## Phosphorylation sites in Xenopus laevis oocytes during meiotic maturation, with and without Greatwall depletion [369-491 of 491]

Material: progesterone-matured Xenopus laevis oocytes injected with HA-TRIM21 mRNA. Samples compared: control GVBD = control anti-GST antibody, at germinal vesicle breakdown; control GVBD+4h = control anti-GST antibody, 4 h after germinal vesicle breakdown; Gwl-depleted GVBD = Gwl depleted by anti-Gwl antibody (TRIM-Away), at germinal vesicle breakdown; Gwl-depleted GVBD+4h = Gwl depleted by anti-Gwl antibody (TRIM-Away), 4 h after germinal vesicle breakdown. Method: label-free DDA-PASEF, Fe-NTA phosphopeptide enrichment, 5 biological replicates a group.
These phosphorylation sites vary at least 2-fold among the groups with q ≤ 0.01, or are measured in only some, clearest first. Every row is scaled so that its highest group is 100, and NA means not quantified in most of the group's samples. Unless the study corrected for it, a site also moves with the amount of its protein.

BRCT domain-containing protein (XELAEV_18036235mg S178) [A0A974CJ81]: control GVBD = 100, control GVBD+4h = 78, Gwl-depleted GVBD = NA, Gwl-depleted GVBD+4h = 8; Tight junction protein ZO-1 isoform X2 (LOC108712948 S1281) [A0A8J1MSC2]: control GVBD = 100, control GVBD+4h = 75, Gwl-depleted GVBD = 29, Gwl-depleted GVBD+4h = 12; Lysine-specific demethylase (XELAEV_18008842mg T797) [A0A974I087]: control GVBD = 76, control GVBD+4h = 100, Gwl-depleted GVBD = 10, Gwl-depleted GVBD+4h = 11; Nucleosome assembly protein 1-like 4 isoform X3 (nap1l4.S S16) [A0A8J0VAH8]: control GVBD = 100, control GVBD+4h = 94, Gwl-depleted GVBD = 15, Gwl-depleted GVBD+4h = 13; ATP-dependent helicase ATRX (XELAEV_18038687mg S833) [A0A974C6N1]: control GVBD = 10, control GVBD+4h = 9, Gwl-depleted GVBD = 37, Gwl-depleted GVBD+4h = 100; Protein cramped-like isoform X3 (cramp1.L S310) [A0A8J1LTG7]: control GVBD = 53, control GVBD+4h = 11, Gwl-depleted GVBD = 83, Gwl-depleted GVBD+4h = 100; Double-stranded RNA-binding protein Staufen homolog 2 (stau2.L S517) [A0A8J1KVT6]: control GVBD = 26, control GVBD+4h = 100, Gwl-depleted GVBD = 10, Gwl-depleted GVBD+4h = 9; Nucleoporin NUP53 (nup35.S S59) [A0A1L8EPF0]: control GVBD = 11, control GVBD+4h = 11, Gwl-depleted GVBD = 67, Gwl-depleted GVBD+4h = 100; Rap-GAP domain-containing protein (tsc2.L T926) [A0A974C0J8]: control GVBD = 67, control GVBD+4h = 100, Gwl-depleted GVBD = 53, Gwl-depleted GVBD+4h = 10; Myosin tail domain-containing protein (XELAEV_18040883mg S105) [A0A974H985]: control GVBD = 100, control GVBD+4h = 44, Gwl-depleted GVBD = 13, Gwl-depleted GVBD+4h = 10; COP9 signalosome complex subunit 3 (cops3.L S420) [A0A974C124]: control GVBD = 37, control GVBD+4h = 100, Gwl-depleted GVBD = 8, Gwl-depleted GVBD+4h = 9; Synaptonemal complex protein 2-like isoform X2 (sycp2l.L T587) [A0A8J0VKU6]: control GVBD = 15, control GVBD+4h = NA, Gwl-depleted GVBD = 100, Gwl-depleted GVBD+4h = 8; Pcm-1 protein (pcm-1 S806) [B7ZSB2]: control GVBD = 100, control GVBD+4h = 33, Gwl-depleted GVBD = 11, Gwl-depleted GVBD+4h = 8; Biogenesis of lysosome-related organelles complex 1 subunit 5 (XELAEV_18031628mg S16) [A0A974HFW6]: control GVBD = 100, control GVBD+4h = 89, Gwl-depleted GVBD = 12, Gwl-depleted GVBD+4h = 12; Ribosomal protein S6 kinase (rps6ka1.L S363) [Q6GR32]: control GVBD = 100, control GVBD+4h = 82, Gwl-depleted GVBD = 22, Gwl-depleted GVBD+4h = 16; WASH complex subunit 2C isoform X3 (washc2a.L S307) [A0A8J0T144]: control GVBD = 100, control GVBD+4h = 45, Gwl-depleted GVBD = 20, Gwl-depleted GVBD+4h = 13; Synaptotagmin like 2 S homeolog isoform X1 (sytl2.S S2611) [A0A8J0UL96]: control GVBD = 100, control GVBD+4h = 57, Gwl-depleted GVBD = 15, Gwl-depleted GVBD+4h = 13; Synaptonemal complex protein 2-like isoform X4 (sycp2l.S S681) [A0A8J0U4M5]: control GVBD = 100, control GVBD+4h = 10, Gwl-depleted GVBD = 74, Gwl-depleted GVBD+4h = 19; LIM domain and actin-binding protein 1 isoform X1 (lima1.S S237) [A0A1L8HAA9]: control GVBD = 29, control GVBD+4h = 100, Gwl-depleted GVBD = 16, Gwl-depleted GVBD+4h = 9; WD repeat and coiled-coil-containing protein (XELAEV_18028119mg S473) [A0A974HKT8]: control GVBD = 100, control GVBD+4h = 51, Gwl-depleted GVBD = NA, Gwl-depleted GVBD+4h = 9; Proteasome subunit alpha type (psma1.S S247) [Q5XGP0]: control GVBD = 47, control GVBD+4h = 100, Gwl-depleted GVBD = 14, Gwl-depleted GVBD+4h = 11.
Sorting nexin-1 (XELAEV_18018086mg S139) [A0A974HTC3]: control GVBD = 100, control GVBD+4h = 94, Gwl-depleted GVBD = 22, Gwl-depleted GVBD+4h = 14; Transcription factor Sox-3-B (sox3-b S241) [Q5FWM3]: control GVBD = 12, control GVBD+4h = 100, Gwl-depleted GVBD = 25, Gwl-depleted GVBD+4h = 97; COP9 signalosome complex subunit 3 (cops3.L S423) [A0A974C124]: control GVBD = 40, control GVBD+4h = 100, Gwl-depleted GVBD = 8, Gwl-depleted GVBD+4h = 9; Hamartin isoform X5 (tsc1.S T396) [A0A1L8F1A4]: control GVBD = 76, control GVBD+4h = 44, Gwl-depleted GVBD = 100, Gwl-depleted GVBD+4h = 8; MGC154438 protein (ppp1r14b.S S10) [Q0IHD5]: control GVBD = 34, control GVBD+4h = 10, Gwl-depleted GVBD = 100, Gwl-depleted GVBD+4h = 55; G2 and S phase-expressed protein 1 N-terminal domain-containing protein (XELAEV_18017717mg S549) [A0A974DBX0]: control GVBD = 100, control GVBD+4h = 89, Gwl-depleted GVBD = 11, Gwl-depleted GVBD+4h = 10; Poly [ADP-ribose] polymerase (parp1.L S65) [Q2NLA7]: control GVBD = 100, control GVBD+4h = 60, Gwl-depleted GVBD = 94, Gwl-depleted GVBD+4h = 17; Uncharacterized protein (trim28.S S465) [A0A974CCP9]: control GVBD = 65, control GVBD+4h = 100, Gwl-depleted GVBD = 22, Gwl-depleted GVBD+4h = 27; Nucleolar and coiled-body phosphoprotein 1 L homeolog (nolc1.L S430) [Q91803]: control GVBD = 15, control GVBD+4h = 20, Gwl-depleted GVBD = 93, Gwl-depleted GVBD+4h = 100; FH2 domain-containing protein (XELAEV_18016561mg S565) [A0A974DMS6]: control GVBD = 25, control GVBD+4h = 100, Gwl-depleted GVBD = 9, Gwl-depleted GVBD+4h = 10; SLAIN motif-containing protein-like isoform X2 (slain2l.L S212) [A0A1L8F7T0]: control GVBD = 68, control GVBD+4h = 18, Gwl-depleted GVBD = 100, Gwl-depleted GVBD+4h = 87; non-specific serine/threonine protein kinase (csnk1e.S S389) [A0A1L8GH49]: control GVBD = 11, control GVBD+4h = 100, Gwl-depleted GVBD = 17, Gwl-depleted GVBD+4h = 79; protein kinase C (XELAEV_18023746mg S427) [A0A974HPC6]: control GVBD = 50, control GVBD+4h = 100, Gwl-depleted GVBD = 10, Gwl-depleted GVBD+4h = 90; Baculoviral IAP repeat-containing protein 6 isoform X1 (birc6.S S3571) [A0A8J0VEV1]: control GVBD = 100, control GVBD+4h = 70, Gwl-depleted GVBD = 14, Gwl-depleted GVBD+4h = 10; Lipoma-preferred partner homolog isoform X1 (lpp.S T145) [A0A8J1KVB7]: control GVBD = 44, control GVBD+4h = 100, Gwl-depleted GVBD = 19, Gwl-depleted GVBD+4h = 11; 5'-(N(7)-methylguanosine 5'-triphospho)-[mRNA] hydrolase (DCP1 S479) [Q45NB8]: control GVBD = 73, control GVBD+4h = 100, Gwl-depleted GVBD = 13, Gwl-depleted GVBD+4h = 13; HIRA-interacting protein 3 (hirip3.S S128) [A0A8J0U4X1]: control GVBD = 100, control GVBD+4h = 58, Gwl-depleted GVBD = 14, Gwl-depleted GVBD+4h = 9; Septin (XELAEV_18031285mg S288) [A0A974HFL9]: control GVBD = 11, control GVBD+4h = 100, Gwl-depleted GVBD = 17, Gwl-depleted GVBD+4h = 41; Negative elongation factor E (nelfe.S S51) [A0A974C459]: control GVBD = 46, control GVBD+4h = 100, Gwl-depleted GVBD = 16, Gwl-depleted GVBD+4h = 9; Microtubule-associated tumor suppressor 1 (XELAEV_18005325mg S1316) [A0A974I347]: control GVBD = 72, control GVBD+4h = 10, Gwl-depleted GVBD = 100, Gwl-depleted GVBD+4h = 51; MAP7 domain-containing protein 3 (XELAEV_18039019mg T317) [A0A974C7X1]: control GVBD = 100, control GVBD+4h = 68, Gwl-depleted GVBD = 16, Gwl-depleted GVBD+4h = 9.
DNA polymerase delta subunit 3 (POLD3 S365) [Q52KS2]: control GVBD = 100, control GVBD+4h = 10, Gwl-depleted GVBD = 61, Gwl-depleted GVBD+4h = 21; Lysine-rich nucleolar protein 1 isoform X2 (knop1.L S237) [A0A1L8EXN2]: control GVBD = 10, control GVBD+4h = 17, Gwl-depleted GVBD = 28, Gwl-depleted GVBD+4h = 100; Zinc finger protein 183 (Q67ER0 S28): control GVBD = 13, control GVBD+4h = 15, Gwl-depleted GVBD = 92, Gwl-depleted GVBD+4h = 100; Synaptonemal complex protein 2-like isoform X4 (sycp2l.S S679) [A0A8J0U4M5]: control GVBD = 100, control GVBD+4h = 13, Gwl-depleted GVBD = 52, Gwl-depleted GVBD+4h = 22; Adenomatous polyposis coli homolog isoform X1 (apc.L S1936) [A0A1L8I1P0]: control GVBD = 79, control GVBD+4h = 100, Gwl-depleted GVBD = 16, Gwl-depleted GVBD+4h = 9; Myristoylated alanine-rich C-kinase substrate (marcks.S S152) [A0A1L8G2S7]: control GVBD = 11, control GVBD+4h = 100, Gwl-depleted GVBD = 10, Gwl-depleted GVBD+4h = 10; protein kinase C (XELAEV_18023746mg S425) [A0A974HPC6]: control GVBD = 50, control GVBD+4h = 100, Gwl-depleted GVBD = 10, Gwl-depleted GVBD+4h = 90; Hamartin isoform X5 (tsc1.S S480) [A0A1L8F1A4]: control GVBD = 100, control GVBD+4h = 96, Gwl-depleted GVBD = 40, Gwl-depleted GVBD+4h = 17; non-specific serine/threonine protein kinase (map4k4.L S710) [A0A8J0UFP8]: control GVBD = 93, control GVBD+4h = 100, Gwl-depleted GVBD = 11, Gwl-depleted GVBD+4h = 10; Uncharacterized protein LOC100037140 isoform X3 (lmo7.S S304) [A0A8J1MB80]: control GVBD = 100, control GVBD+4h = 11, Gwl-depleted GVBD = 73, Gwl-depleted GVBD+4h = 45; LIM domain 7 protein L homeolog isoform X18 (lmo7.L S290) [A0A8J0U370]: control GVBD = 100, control GVBD+4h = 18, Gwl-depleted GVBD = 10, Gwl-depleted GVBD+4h = 21; Uncharacterized protein (trim28.S S464) [A0A974CCP9]: control GVBD = 64, control GVBD+4h = 100, Gwl-depleted GVBD = 20, Gwl-depleted GVBD+4h = 15; Nucleoporin NUP53 (nup35.S S139) [A0A1L8EPF0]: control GVBD = 47, control GVBD+4h = 100, Gwl-depleted GVBD = 12, Gwl-depleted GVBD+4h = 12; Ankyrin repeat domain-containing protein 17 isoform X3 (LOC108711102 S2401) [A0A8J0UPS7]: control GVBD = 73, control GVBD+4h = 100, Gwl-depleted GVBD = 14, Gwl-depleted GVBD+4h = 12; Sorting nexin-17 (snx17.L S416) [Q6INF4]: control GVBD = 100, control GVBD+4h = 11, Gwl-depleted GVBD = 64, Gwl-depleted GVBD+4h = 13; Double-strand break repair protein MRE11 (mre11 S646) [Q9W6K1]: control GVBD = 15, control GVBD+4h = 11, Gwl-depleted GVBD = 100, Gwl-depleted GVBD+4h = 77; GYF domain-containing protein (XELAEV_18019566mg S741) [A0A974HUU9]: control GVBD = 75, control GVBD+4h = 100, Gwl-depleted GVBD = 11, Gwl-depleted GVBD+4h = 11; ubiquitinyl hydrolase 1 (usp9x.S S594) [A0A1L8H6G5]: control GVBD = 67, control GVBD+4h = 100, Gwl-depleted GVBD = 15, Gwl-depleted GVBD+4h = 24; Cytoplasmic dynein 1 intermediate chain 2 (dync1i2.L S90) [A0A974H413]: control GVBD = 25, control GVBD+4h = 100, Gwl-depleted GVBD = 19, Gwl-depleted GVBD+4h = 11; DNA ligase (lig1.L S161) [A0A974CGF8]: control GVBD = 79, control GVBD+4h = 16, Gwl-depleted GVBD = 100, Gwl-depleted GVBD+4h = 12; NIPA-like protein (XELAEV_18017898mg S335) [A0A974DCE6]: control GVBD = 99, control GVBD+4h = 100, Gwl-depleted GVBD = 12, Gwl-depleted GVBD+4h = 15.
Proteasomal ubiquitin receptor ADRM1-A (adrm1-a S210) [Q6GN67]: control GVBD = 100, control GVBD+4h = 60, Gwl-depleted GVBD = 14, Gwl-depleted GVBD+4h = 15; CWF21 domain-containing protein (XELAEV_18047891mg T2118) [A0A974BWK1]: control GVBD = 32, control GVBD+4h = 15, Gwl-depleted GVBD = 49, Gwl-depleted GVBD+4h = 100; Protein MCM10 homolog (mcm10 S673) [Q5EAW4]: control GVBD = 64, control GVBD+4h = 100, Gwl-depleted GVBD = 12, Gwl-depleted GVBD+4h = 18; MICAL-like protein 2 (micall2.S S422) [A0A1L8EQI6]: control GVBD = 100, control GVBD+4h = 51, Gwl-depleted GVBD = 14, Gwl-depleted GVBD+4h = 13; N-terminal amino-acid N(alpha)-acetyltransferase NatA (naa10.S S174) [A0A974H5J2]: control GVBD = 67, control GVBD+4h = 100, Gwl-depleted GVBD = 32, Gwl-depleted GVBD+4h = 11; Reticulon (rtn4.S S743) [A0A974CS84]: control GVBD = 100, control GVBD+4h = 95, Gwl-depleted GVBD = 14, Gwl-depleted GVBD+4h = 17; Rap-GAP domain-containing protein (XELAEV_18047744mg T894) [A0A974H254]: control GVBD = 76, control GVBD+4h = 100, Gwl-depleted GVBD = 79, Gwl-depleted GVBD+4h = 13; Uncharacterized protein LOC108714722 isoform X2 (LOC108714722 S394) [A0A8J1MY72]: control GVBD = 12, control GVBD+4h = 28, Gwl-depleted GVBD = NA, Gwl-depleted GVBD+4h = 100; Synaptonemal complex protein 2-like isoform X3 (sycp2l.S S682) [A0A8J1L0F2]: control GVBD = 100, control GVBD+4h = 14, Gwl-depleted GVBD = 53, Gwl-depleted GVBD+4h = 24; LIM domain and actin-binding protein 1 isoform X1 (lima1.S S105) [A0A1L8HAA9]: control GVBD = 31, control GVBD+4h = 100, Gwl-depleted GVBD = 18, Gwl-depleted GVBD+4h = 16; non-specific serine/threonine protein kinase (pak2.L S150) [A0A1L8GBH3]: control GVBD = 78, control GVBD+4h = 100, Gwl-depleted GVBD = 24, Gwl-depleted GVBD+4h = 17; Protein LSM14 homolog A-B isoform X1 (lsm14a.S S182) [A0A8J0TVZ9]: control GVBD = 100, control GVBD+4h = 82, Gwl-depleted GVBD = 34, Gwl-depleted GVBD+4h = 19; Fibronectin type-III domain-containing protein (XELAEV_18041775mg T1282) [A0A974H5G5]: control GVBD = 100, control GVBD+4h = 45, Gwl-depleted GVBD = 35, Gwl-depleted GVBD+4h = 14; replication Timing regulatory factor 1 S homeolog isoform X1 (rif1.S T1739) [A0A1L8EP28]: control GVBD = 100, control GVBD+4h = 49, Gwl-depleted GVBD = 18, Gwl-depleted GVBD+4h = 16; NIPA-like protein (XELAEV_18017898mg S318) [A0A974DCE6]: control GVBD = 17, control GVBD+4h = 100, Gwl-depleted GVBD = 14, Gwl-depleted GVBD+4h = 15; Treslin N-terminal domain-containing protein (XELAEV_18018359mg S976) [A0A974DE32]: control GVBD = 14, control GVBD+4h = 17, Gwl-depleted GVBD = 100, Gwl-depleted GVBD+4h = 70; HECT-type E3 ubiquitin transferase (LOC108704466 T1950) [A0A8J1LHQ4]: control GVBD = 46, control GVBD+4h = 100, Gwl-depleted GVBD = 14, Gwl-depleted GVBD+4h = 13; RCR-type E3 ubiquitin transferase (mycbp2.L S2795) [A0A8J0UIW1]: control GVBD = 78, control GVBD+4h = 100, Gwl-depleted GVBD = 39, Gwl-depleted GVBD+4h = 17; Activated RNA polymerase II transcriptional coactivator p15 (XELAEV_18011037mg S81) [A0A974DXV9]: control GVBD = 82, control GVBD+4h = 100, Gwl-depleted GVBD = 13, Gwl-depleted GVBD+4h = 58; Single stranded DNA binding protein 3 L homeolog (ssbp3.L S350 and/or T363) [Q801Q3]: control GVBD = 100, control GVBD+4h = 97, Gwl-depleted GVBD = 18, Gwl-depleted GVBD+4h = 17; Uncharacterized protein LOC734528 isoform X3 (tjp3.L S224) [A0A1L8HW84]: control GVBD = 15, control GVBD+4h = 26, Gwl-depleted GVBD = 67, Gwl-depleted GVBD+4h = 100.
Integrator complex subunit 12 (XELAEV_18005702mg S125) [A0A974I3H2]: control GVBD = 88, control GVBD+4h = 100, Gwl-depleted GVBD = 17, Gwl-depleted GVBD+4h = 23; Ankyrin repeat and KH domain-containing protein 1 isoform X1 (ankhd1.S S179) [A0A8J1MS88]: control GVBD = 100, control GVBD+4h = 65, Gwl-depleted GVBD = 25, Gwl-depleted GVBD+4h = 15; DNA primase large subunit (XELAEV_18029485mg S476) [A0A974HHL3]: control GVBD = 46, control GVBD+4h = 100, Gwl-depleted GVBD = 15, Gwl-depleted GVBD+4h = 17; Coatomer subunit delta (LOC108696439 S255) [A0A8J0TB09]: control GVBD = 100, control GVBD+4h = 100, Gwl-depleted GVBD = 26, Gwl-depleted GVBD+4h = 18; Eukaryotic translation initiation factor 4B isoform X1 (eif4b.L S228) [A0A1L8HIK9]: control GVBD = 82, control GVBD+4h = 100, Gwl-depleted GVBD = 15, Gwl-depleted GVBD+4h = 15; Anaphase-promoting complex subunit 5 (anapc5.L T235) [Q0IH16]: control GVBD = 87, control GVBD+4h = 100, Gwl-depleted GVBD = NA, Gwl-depleted GVBD+4h = 23; Serine/threonine-protein kinase greatwall (XELAEV_18030757mg S561) [A0A974HF09]: control GVBD = 100, control GVBD+4h = 88, Gwl-depleted GVBD = 17, Gwl-depleted GVBD+4h = 17; Protein ITPRID2 isoform X2 (itprid2.L S1089) [A0A8J0TUR4]: control GVBD = 72, control GVBD+4h = 100, Gwl-depleted GVBD = 22, Gwl-depleted GVBD+4h = 15; Clustered mitochondria protein homolog (cluh.S S12) [A0A8J0UMM7]: control GVBD = 100, control GVBD+4h = 42, Gwl-depleted GVBD = 38, Gwl-depleted GVBD+4h = 16; Transmembrane protein 209 (XELAEV_18017894mg S228) [A0A974DBZ7]: control GVBD = 15, control GVBD+4h = 21, Gwl-depleted GVBD = 73, Gwl-depleted GVBD+4h = 100; Protein NPAT (npat S194) [A2RRX6]: control GVBD = 100, control GVBD+4h = 75, Gwl-depleted GVBD = 18, Gwl-depleted GVBD+4h = 21; protein FAM83H (fam83h.L S989) [A0A1L8G0L7]: control GVBD = 79, control GVBD+4h = 100, Gwl-depleted GVBD = 18, Gwl-depleted GVBD+4h = 16; Maternal embryonic leucine zipper kinase (melk T414) [Q91821]: control GVBD = 17, control GVBD+4h = 18, Gwl-depleted GVBD = 30, Gwl-depleted GVBD+4h = 100; Integrator complex subunit 12 (XELAEV_18005702mg S124) [A0A974I3H2]: control GVBD = 97, control GVBD+4h = 100, Gwl-depleted GVBD = 18, Gwl-depleted GVBD+4h = 24; Protein MCM10 homolog (mcm10 S693) [Q5EAW4]: control GVBD = 18, control GVBD+4h = 92, Gwl-depleted GVBD = 31, Gwl-depleted GVBD+4h = 100; RCR-type E3 ubiquitin transferase (mycbp2.L S2797) [A0A8J0UIW1]: control GVBD = 90, control GVBD+4h = 100, Gwl-depleted GVBD = 46, Gwl-depleted GVBD+4h = 23; Plus3 domain-containing protein (XELAEV_18040088mg S664) [A0A974C937]: control GVBD = 70, control GVBD+4h = 69, Gwl-depleted GVBD = 20, Gwl-depleted GVBD+4h = 100; Cortactin L homeolog (cttn.L S445) [Q6GNQ0]: control GVBD = 19, control GVBD+4h = 67, Gwl-depleted GVBD = 54, Gwl-depleted GVBD+4h = 100; Protein MCM10 homolog (mcm10 S690) [Q5EAW4]: control GVBD = 20, control GVBD+4h = 79, Gwl-depleted GVBD = 26, Gwl-depleted GVBD+4h = 100; Peptidase M24 domain-containing protein (pa2g4.S S361) [A0A974DLA6]: control GVBD = 21, control GVBD+4h = 34, Gwl-depleted GVBD = 61, Gwl-depleted GVBD+4h = 100; Midasin (XELAEV_18027277mg S5232) [A0A974HJW6]: control GVBD = 66, control GVBD+4h = 100, Gwl-depleted GVBD = 22, Gwl-depleted GVBD+4h = 18.
Serine/threonine-protein kinase greatwall (XELAEV_18030757mg S564) [A0A974HF09]: control GVBD = 98, control GVBD+4h = 100, Gwl-depleted GVBD = 18, Gwl-depleted GVBD+4h = 18; Kinectin isoform X1 (ktn1.L S181) [A0A8J0TCK7]: control GVBD = 19, control GVBD+4h = 65, Gwl-depleted GVBD = 60, Gwl-depleted GVBD+4h = 100; CWF21 domain-containing protein (XELAEV_18047891mg T2344) [A0A974BWK1]: control GVBD = 19, control GVBD+4h = 19, Gwl-depleted GVBD = 33, Gwl-depleted GVBD+4h = 100; MPN domain-containing protein (stambpl1.L S237) [A0A974HB18]: control GVBD = 100, control GVBD+4h = 98, Gwl-depleted GVBD = 22, Gwl-depleted GVBD+4h = 20; replication Timing regulatory factor 1 S homeolog isoform X1 (rif1.S S2325) [A0A1L8EP28]: control GVBD = 47, control GVBD+4h = 100, Gwl-depleted GVBD = 22, Gwl-depleted GVBD+4h = 21; calcium/calmodulin-dependent protein kinase (XELAEV_18037152mg S517) [A0A974CBL3]: control GVBD = 100, control GVBD+4h = 76, Gwl-depleted GVBD = 54, Gwl-depleted GVBD+4h = 25; non-specific serine/threonine protein kinase (XELAEV_18039458mg T355) [A0A974H7X0]: control GVBD = 100, control GVBD+4h = 27, Gwl-depleted GVBD = NA, Gwl-depleted GVBD+4h = NA; Coatomer subunit delta (arcn1.S S255) [Q7T0U9]: control GVBD = 90, control GVBD+4h = 100, Gwl-depleted GVBD = 32, Gwl-depleted GVBD+4h = 22; creatine kinase (ckb.L Y14) [A0A974C888]: control GVBD = 83, control GVBD+4h = 100, Gwl-depleted GVBD = 27, Gwl-depleted GVBD+4h = 33; Specifically androgen-regulated gene protein (c2h1orf116.L S397) [A0A974HY51]: control GVBD = 85, control GVBD+4h = 100, Gwl-depleted GVBD = 24, Gwl-depleted GVBD+4h = 59; E3 ubiquitin-protein ligase (itch.L S191) [A0A974H2T9]: control GVBD = 100, control GVBD+4h = 83, Gwl-depleted GVBD = 24, Gwl-depleted GVBD+4h = 55; creatine kinase (ckb.L S15) [A0A974C888]: control GVBD = 82, control GVBD+4h = 100, Gwl-depleted GVBD = 29, Gwl-depleted GVBD+4h = 33; Velo1 protein (XELAEV_18031248mg T690) [A0A974CM99]: control GVBD = 28, control GVBD+4h = 24, Gwl-depleted GVBD = 100, Gwl-depleted GVBD+4h = 79; 40S ribosomal protein S6 (rps6.S S236) [A0A974DTQ5]: control GVBD = 26, control GVBD+4h = 24, Gwl-depleted GVBD = 100, Gwl-depleted GVBD+4h = 48; Uncharacterized protein LOC734528 isoform X3 (tjp3.L S140) [A0A1L8HW84]: control GVBD = 95, control GVBD+4h = 100, Gwl-depleted GVBD = 31, Gwl-depleted GVBD+4h = 31; Uncharacterized protein LOC100037140 isoform X3 (lmo7.S S216) [A0A8J1MB80]: control GVBD = 40, control GVBD+4h = NA, Gwl-depleted GVBD = 100, Gwl-depleted GVBD+4h = 45; WD repeat-containing protein 91 (wdr91.L S284) [A0A8J1MK80]: control GVBD = 100, control GVBD+4h = 100, Gwl-depleted GVBD = 31, Gwl-depleted GVBD+4h = 33; MGC99199 protein (oxr1.S S2) [Q5BJ38]: control GVBD = 67, control GVBD+4h = NA, Gwl-depleted GVBD = 100, Gwl-depleted GVBD+4h = 34.